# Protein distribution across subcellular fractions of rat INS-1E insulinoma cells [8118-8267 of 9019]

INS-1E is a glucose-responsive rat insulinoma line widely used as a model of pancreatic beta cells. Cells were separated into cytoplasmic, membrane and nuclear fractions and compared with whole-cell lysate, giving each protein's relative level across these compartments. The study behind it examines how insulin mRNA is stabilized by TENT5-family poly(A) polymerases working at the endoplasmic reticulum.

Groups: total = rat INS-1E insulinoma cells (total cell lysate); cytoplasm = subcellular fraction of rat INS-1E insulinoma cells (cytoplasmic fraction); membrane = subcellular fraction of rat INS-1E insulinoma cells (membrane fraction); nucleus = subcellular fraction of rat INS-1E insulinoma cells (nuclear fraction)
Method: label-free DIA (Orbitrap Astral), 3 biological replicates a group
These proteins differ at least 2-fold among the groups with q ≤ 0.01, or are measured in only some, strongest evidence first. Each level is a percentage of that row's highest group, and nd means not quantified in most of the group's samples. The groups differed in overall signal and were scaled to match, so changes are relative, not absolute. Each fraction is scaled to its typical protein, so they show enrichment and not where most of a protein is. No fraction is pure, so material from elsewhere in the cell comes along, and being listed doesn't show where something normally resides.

Slc25a39 (Mitochondrial glutathione transporter SLC25A39): total = 33, cytoplasm = nd, membrane = 100, nucleus = 57; Fam174a (Membrane protein FAM174A): total = 58, cytoplasm = 43, membrane = 100, nucleus = 29; Bcl11a (BCL11 transcription factor A): total = 33, cytoplasm = nd, membrane = 100, nucleus = 65; Dnaaf9 (Dynein axonemal assembly factor 9): total = 45, cytoplasm = 100, membrane = nd, nucleus = nd; Ttc28 (Tetratricopeptide repeat protein 28): total = 49, cytoplasm = 100, membrane = nd, nucleus = 37; Tbc1d4 (TBC1 domain family, member 4): total = 39, cytoplasm = 100, membrane = nd, nucleus = nd; Nudt12 (NAD-capped RNA hydrolase NUDT12): total = 45, cytoplasm = 100, membrane = 35, nucleus = nd; Nsmaf (Neutral sphingomyelinase activation associated factor): total = 39, cytoplasm = 100, membrane = nd, nucleus = nd; Asah2 (Neutral ceramidase): total = 33, cytoplasm = nd, membrane = 100, nucleus = 35; Dscc1 (Sister chromatid cohesion protein DCC1): total = 80, cytoplasm = 100, membrane = 38, nucleus = 53; Mideas (Mitotic deacetylase associated SANT domain protein): total = 45, cytoplasm = 26, membrane = 74, nucleus = 100; Gpcpd1 (Glycerophosphocholine phosphodiesterase GPCPD1): total = 40, cytoplasm = 100, membrane = nd, nucleus = nd; Ncoa3 (Nuclear receptor coactivator): total = 69, cytoplasm = 100, membrane = 45, nucleus = 41; Cdkn1a (Cyclin-dependent kinase inhibitor 1A): total = 53, cytoplasm = 100, membrane = 33, nucleus = 52; Fars2 (Phenylalanine--tRNA ligase, mitochondrial): total = 42, cytoplasm = nd, membrane = 100, nucleus = 47; Ccdc51 (Coiled-coil domain containing 51): total = 54, cytoplasm = nd, membrane = 100, nucleus = 41; Dph5 (diphthine methyl ester synthase): total = 38, cytoplasm = 100, membrane = nd, nucleus = nd; Cyria (CYFIP related Rac1 interactor A): total = 41, cytoplasm = 100, membrane = nd, nucleus = nd.
Cep95 (Centrosomal protein of 95 kDa): total = 31, cytoplasm = nd, membrane = nd, nucleus = 100; Mrps18a (Mitochondrial ribosomal protein S18A): total = 54, cytoplasm = nd, membrane = 100, nucleus = 39; Large2 (Xylosyl- and glucuronyltransferase LARGE2): total = 41, cytoplasm = nd, membrane = 100, nucleus = 69; Ip6k2 (Inositol hexakisphosphate kinase 2): total = 50, cytoplasm = 100, membrane = 39, nucleus = 37; Iftap (Intraflagellar transport associated protein): total = 33, cytoplasm = 100, membrane = nd, nucleus = nd; Atp23 (Mitochondrial inner membrane protease ATP23): total = 49, cytoplasm = nd, membrane = 100, nucleus = 39; Crlf1 (Cytokine receptor-like factor 1): total = 42, cytoplasm = nd, membrane = 78, nucleus = 100; Adipor1 (Adiponectin receptor 1): total = 40, cytoplasm = nd, membrane = 100, nucleus = 23; Tada2a (Transcriptional adapter 2-alpha): total = 44, cytoplasm = nd, membrane = 86, nucleus = 100; Aldh2 (aldehyde dehydrogenase (NAD(+))): total = 52, cytoplasm = nd, membrane = 100, nucleus = 34; Trim2 (Tripartite motif-containing protein 2): total = 55, cytoplasm = 100, membrane = 45, nucleus = 76; Phf20 (PHD finger protein 20): total = 39, cytoplasm = nd, membrane = 100, nucleus = 86; Pdgfa (Platelet-derived growth factor subunit A): total = 35, cytoplasm = nd, membrane = 100, nucleus = 51; Atp5f1c (ATP synthase F(1) complex subunit gamma, mitochondrial): total = 39, cytoplasm = nd, membrane = 100, nucleus = 10; Tmem39a (Transmembrane protein 39A): total = 40, cytoplasm = nd, membrane = 100, nucleus = 43; Rbm48 (RNA-binding protein 48): total = 43, cytoplasm = 37, membrane = 55, nucleus = 100; Prrt1b (Proline rich transmembrane protein 1B): total = 60, cytoplasm = 30, membrane = 100, nucleus = 52; Sbno2 (Protein strawberry notch homolog 2): total = 77, cytoplasm = 100, membrane = 45, nucleus = nd.
Foxc1 (Forkhead box C1): total = 27, cytoplasm = nd, membrane = 62, nucleus = 100; Sanbr (SANT and BTB domain regulator of class switch recombination): total = 53, cytoplasm = 39, membrane = 72, nucleus = 100; Slc10a3 (Solute carrier family 10, member 3): total = 36, cytoplasm = nd, membrane = 100, nucleus = nd; Csad (Cysteine sulfinic acid decarboxylase): total = 38, cytoplasm = 100, membrane = nd, nucleus = nd; Cntnap1 (Contactin-associated protein 1): total = 42, cytoplasm = nd, membrane = 100, nucleus = 75; B3galt4 (Hexosyltransferase): total = 40, cytoplasm = nd, membrane = 100, nucleus = 45; Pml (PML nuclear body scaffold): total = 49, cytoplasm = 67, membrane = 38, nucleus = 100; Lrch3 (Leucine rich repeats and calponin homology domain containing 3): total = 43, cytoplasm = 52, membrane = 63, nucleus = 100; Slc25a2 (Transcription initiation factor TFIID subunit 7): total = 38, cytoplasm = 39, membrane = 60, nucleus = 100; Gins2 (DNA replication complex GINS protein PSF2): total = 39, cytoplasm = 100, membrane = nd, nucleus = nd; Galnt11 (Polypeptide N-acetylgalactosaminyltransferase 11): total = 45, cytoplasm = nd, membrane = 100, nucleus = 43; Snapc4 (snRNA-activating protein complex subunit 4): total = 44, cytoplasm = 39, membrane = 67, nucleus = 100; Tbc1d12 (TBC1 domain family member 12): total = 67, cytoplasm = 49, membrane = 100, nucleus = 39; Slfn13 (Schlafen family member 13): total = 47, cytoplasm = 100, membrane = nd, nucleus = nd; Prkag1 (5'-AMP-activated protein kinase subunit gamma-1): total = 68, cytoplasm = 100, membrane = 42, nucleus = 54; Smim24 (Small integral membrane protein 24): total = 45, cytoplasm = nd, membrane = 100, nucleus = 37; St3gal6 (Type 2 lactosamine alpha-2,3-sialyltransferase): total = 47, cytoplasm = nd, membrane = 100, nucleus = 39; Pik3r3 (Phosphoinositide-3-kinase regulatory subunit 3): total = 36, cytoplasm = 100, membrane = nd, nucleus = nd.
Relb (RELB proto-oncogene, NF-kB subunit): total = 50, cytoplasm = 100, membrane = 32, nucleus = nd; Ythdf1 (YTH domain-containing family protein): total = 51, cytoplasm = 30, membrane = 100, nucleus = 46; Pdss1 (All trans-polyprenyl-diphosphate synthase PDSS1): total = 48, cytoplasm = nd, membrane = 100, nucleus = 32; Kiaa0319 (KIAA0319 homolog): total = 32, cytoplasm = nd, membrane = 100, nucleus = 39; Gtf2f2 (General transcription factor IIF subunit 2): total = 74, cytoplasm = 87, membrane = 100, nucleus = 44; Usp1 (Ubiquitin carboxyl-terminal hydrolase 1): total = 56, cytoplasm = 36, membrane = 100, nucleus = 47; Ino80b (INO80 complex subunit B): total = 41, cytoplasm = nd, membrane = 80, nucleus = 100; Polr3b (DNA-directed RNA polymerase subunit beta): total = 96, cytoplasm = 100, membrane = 85, nucleus = 44; Kcnc1 (Voltage-gated potassium channel KCNC1): total = 42, cytoplasm = nd, membrane = 100, nucleus = 37; B3gnt2 (Hexosyltransferase): total = 42, cytoplasm = nd, membrane = 100, nucleus = 75; Psen2 (Presenilin-2): total = 52, cytoplasm = nd, membrane = 100, nucleus = 37; Tceanc2 (Transcription elongation factor A N-terminal and central domain-containing protein 2): total = 55, cytoplasm = 37, membrane = 100, nucleus = 66; Saraf (Store-operated calcium entry-associated regulatory factor): total = 39, cytoplasm = nd, membrane = 100, nucleus = 43; Acad11 (Acyl-CoA dehydrogenase family member 11): total = 40, cytoplasm = nd, membrane = 100, nucleus = 38; Tnks2 (Poly [ADP-ribose] polymerase): total = 33, cytoplasm = nd, membrane = 36, nucleus = 100; Nfil3 (Nuclear factor interleukin-3-regulated protein): total = 45, cytoplasm = 31, membrane = 100, nucleus = 75; Slc6a15 (Sodium-dependent neutral amino acid transporter B(0)AT2): total = 30, cytoplasm = nd, membrane = 37, nucleus = 100; R3hdm1 (R3H domain containing 1): total = 57, cytoplasm = 100, membrane = 43, nucleus = 43.
Zbtb18 (Zinc finger and BTB domain-containing protein 18): total = 38, cytoplasm = nd, membrane = 84, nucleus = 100; Rpl37a (Large ribosomal subunit protein eL43): total = 45, cytoplasm = 40, membrane = 98, nucleus = 100; Entpd6 (Ectonucleoside triphosphate diphosphohydrolase 6): total = 38, cytoplasm = nd, membrane = 100, nucleus = 65; Dzank1 (Double zinc ribbon and ankyrin repeat-containing protein 1): total = 55, cytoplasm = 81, membrane = 42, nucleus = 100; Pde4b (3',5'-cyclic-AMP phosphodiesterase 4B): total = 31, cytoplasm = 100, membrane = nd, nucleus = nd; Atp6v1d (V-type proton ATPase subunit D): total = 40, cytoplasm = 55, membrane = 41, nucleus = 100; Ppp2r3a (Protein phosphatase 2, regulatory subunit B'', alpha): total = 40, cytoplasm = 100, membrane = nd, nucleus = 29; Mrps28 (LRRGT00031): total = 66, cytoplasm = nd, membrane = 100, nucleus = 48; Rps15a-ps9 (Small ribosomal subunit protein uS8): total = 44, cytoplasm = 42, membrane = 57, nucleus = 100; Abhd15 (Abhydrolase domain containing 15): total = 38, cytoplasm = nd, membrane = 100, nucleus = 47; Npc1 (NPC intracellular cholesterol transporter 1): total = 56, cytoplasm = nd, membrane = 100, nucleus = 39; Q5M845 (UPF0462 protein C4orf33 homolog): total = 32, cytoplasm = 100, membrane = nd, nucleus = nd; St7 (Suppressor of tumorigenicity 7 protein): total = 40, cytoplasm = nd, membrane = 100, nucleus = 47; Ska1 (SKA complex subunit 1): total = 65, cytoplasm = 100, membrane = 57, nucleus = 32; Fignl1 (Fidgetin-like protein 1): total = 83, cytoplasm = 100, membrane = 57, nucleus = 42; Xbp1 (X-box-binding protein 1): total = 30, cytoplasm = nd, membrane = 100, nucleus = 62; Cptp (Ceramide-1-phosphate transfer protein): total = 46, cytoplasm = 100, membrane = nd, nucleus = nd; Ubap2 (Ubiquitin-associated protein 2): total = 71, cytoplasm = 83, membrane = 100, nucleus = 39.
Flrt1 (Leucine-rich repeat transmembrane protein FLRT1): total = 40, cytoplasm = nd, membrane = 73, nucleus = 100; Shoc2 (Leucine-rich repeat protein SHOC-2): total = 72, cytoplasm = 92, membrane = 100, nucleus = 43; Ttc19 (Tetratricopeptide repeat protein 19, mitochondrial): total = 34, cytoplasm = nd, membrane = 56, nucleus = 100; Lacc1 (Laccase domain containing 1): total = 43, cytoplasm = 100, membrane = nd, nucleus = nd; Cdk7 (Cyclin-dependent kinase 7): total = 57, cytoplasm = 90, membrane = 46, nucleus = 100; Zfp821 (Zinc finger protein 821): total = 38, cytoplasm = nd, membrane = 63, nucleus = 100; Mras (Muscle RAS oncogene homolog): total = 41, cytoplasm = nd, membrane = 100, nucleus = 31; Pidd1 (p53-induced death domain-containing protein 1): total = nd, cytoplasm = 100, membrane = 27, nucleus = 93; Pcbp2 (Poly(rC) binding protein 2): total = 63, cytoplasm = 100, membrane = 38, nucleus = 84; Rps5 (Small ribosomal subunit protein uS7): total = 83, cytoplasm = 43, membrane = 88, nucleus = 100; Pogk (Pogo transposable element derived with KRAB domain): total = 58, cytoplasm = 100, membrane = 84, nucleus = 38; Sf3b4 (Splicing factor 3B subunit 4): total = 39, cytoplasm = 69, membrane = 61, nucleus = 100; Dnajc18 (DnaJ heat shock protein family (Hsp40) member C18): total = 38, cytoplasm = nd, membrane = 100, nucleus = 49; Heca (Hdc homolog, cell cycle regulator): total = 58, cytoplasm = 34, membrane = 85, nucleus = 100; Mctp1 (Multiple C2 and transmembrane domain-containing protein 1): total = 43, cytoplasm = 34, membrane = 100, nucleus = 58; Rpl32l1 (Ribosomal protein L32 like 1): total = 50, cytoplasm = 36, membrane = 59, nucleus = 100; Pde11a (Dual 3',5'-cyclic-AMP and -GMP phosphodiesterase 11A): total = 35, cytoplasm = 100, membrane = nd, nucleus = nd; Hjurp (Holliday junction recognition protein): total = 41, cytoplasm = 43, membrane = 71, nucleus = 100.
Rpl36a (Large ribosomal subunit protein eL42): total = 69, cytoplasm = 35, membrane = 77, nucleus = 100; Cd200l1 (CD200 molecule like 1): total = 41, cytoplasm = nd, membrane = 100, nucleus = 38; Jmjd7 (Bifunctional peptidase and (3S)-lysyl hydroxylase JMJD7): total = 35, cytoplasm = 100, membrane = nd, nucleus = nd; Cecr2 (Chromatin remodeling regulator CECR2): total = 36, cytoplasm = nd, membrane = 94, nucleus = 100; Sphkap (SPHK1 interactor, AKAP domain containing): total = 42, cytoplasm = 47, membrane = 69, nucleus = 100; Purg (Purine-rich element binding protein G): total = 44, cytoplasm = 46, membrane = 46, nucleus = 100; Rfc5 (Replication factor C subunit 5): total = 50, cytoplasm = 38, membrane = 100, nucleus = 60; Polr2c (DNA-directed RNA polymerase II subunit RPB3): total = 39, cytoplasm = 55, membrane = 51, nucleus = 100; Atrnl1 (Attractin-like protein 1): total = 48, cytoplasm = nd, membrane = 100, nucleus = 41; Zdhhc23 (Palmitoyltransferase ZDHHC23): total = 59, cytoplasm = nd, membrane = 100, nucleus = 25; Atf7 (Cyclic AMP-dependent transcription factor ATF-7): total = 55, cytoplasm = 45, membrane = 100, nucleus = 47; Rad54b (RAD54 homolog B): total = 50, cytoplasm = 40, membrane = 100, nucleus = 40; Cpeb1 (Cytoplasmic polyadenylation element-binding protein 1): total = 37, cytoplasm = 39, membrane = 39, nucleus = 100; Ythdf3 (YTH domain-containing family protein): total = 43, cytoplasm = 62, membrane = 100, nucleus = 33; Agrn (Agrin): total = 36, cytoplasm = nd, membrane = 74, nucleus = 100; Cpap (Centrosomal P4.1-associated protein): total = 29, cytoplasm = nd, membrane = nd, nucleus = 100; Itga5 (Integrin subunit alpha 5): total = 36, cytoplasm = nd, membrane = 30, nucleus = 100; Rnasek (BPTF-associated chromatin complex component 1): total = 61, cytoplasm = 68, membrane = 100, nucleus = 43.
Ubox5 (U-box domain containing 5): total = 77, cytoplasm = 100, membrane = 34, nucleus = 34; Tm6sf2 (Transmembrane 6 superfamily member 2): total = 51, cytoplasm = nd, membrane = 100, nucleus = 36; Arl1 (ADP-ribosylation factor-like protein 1): total = 100, cytoplasm = 94, membrane = 42, nucleus = 46; Ift140 (Intraflagellar transport protein 140 homolog): total = 68, cytoplasm = 83, membrane = 100, nucleus = 43; Foxk2 (Forkhead box K2): total = 43, cytoplasm = 38, membrane = 100, nucleus = 50; Sdc4 (Syndecan-4): total = 38, cytoplasm = nd, membrane = 100, nucleus = 53; Rgp1 (RGP1 homolog, RAB6A GEF complex partner 1): total = 66, cytoplasm = 100, membrane = 49, nucleus = 40; Ufsp1 (UFM1-specific peptidase 1): total = 43, cytoplasm = 100, membrane = nd, nucleus = nd; Rab22a (RAB22A, member RAS oncogene family): total = 66, cytoplasm = 93, membrane = 46, nucleus = 100; Rmi2 (RecQ-mediated genome instability protein 2): total = 42, cytoplasm = 100, membrane = 28, nucleus = 61; Sf1 (Splicing factor 1): total = 62, cytoplasm = 41, membrane = 60, nucleus = 100; Rassf2 (Ras association domain-containing protein 2): total = 36, cytoplasm = 100, membrane = nd, nucleus = nd; Rhbdd1 (Rhomboid-related protein 4): total = 47, cytoplasm = nd, membrane = 100, nucleus = 41; Ndufaf3 (NADH dehydrogenase [ubiquinone] 1 alpha subcomplex assembly factor 3): total = 42, cytoplasm = nd, membrane = 71, nucleus = 100; Akr1c3l1 (Aldo-keto reductase family 1 member C3-like 1): total = 25, cytoplasm = 100, membrane = nd, nucleus = nd; Slc25a35 (Solute carrier family 25, member 35): total = 36, cytoplasm = nd, membrane = 100, nucleus = 35; Dlc1 (Rho GTPase-activating protein 7): total = 49, cytoplasm = 100, membrane = 40, nucleus = 26; Btrc (Beta-transducin repeat containing E3 ubiquitin protein ligase): total = 41, cytoplasm = 58, membrane = 37, nucleus = 100.
Aph1a (Gamma-secretase subunit APH-1): total = 45, cytoplasm = nd, membrane = 100, nucleus = 46; Pcdha11 (Cadherin-related neuronal receptor 11): total = 41, cytoplasm = nd, membrane = 100, nucleus = 57; Cyp2r1 (Cytochrome P450, family 2, subfamily r, polypeptide 1): total = 34, cytoplasm = nd, membrane = 100, nucleus = nd; Tm2d3 (TM2 domain-containing protein 3): total = 41, cytoplasm = nd, membrane = 100, nucleus = 55; Dmwd (DM1 locus, WD repeat containing): total = 49, cytoplasm = 100, membrane = 43, nucleus = 46; Sfxn2 (Sidoreflexin): total = 44, cytoplasm = nd, membrane = 100, nucleus = 32.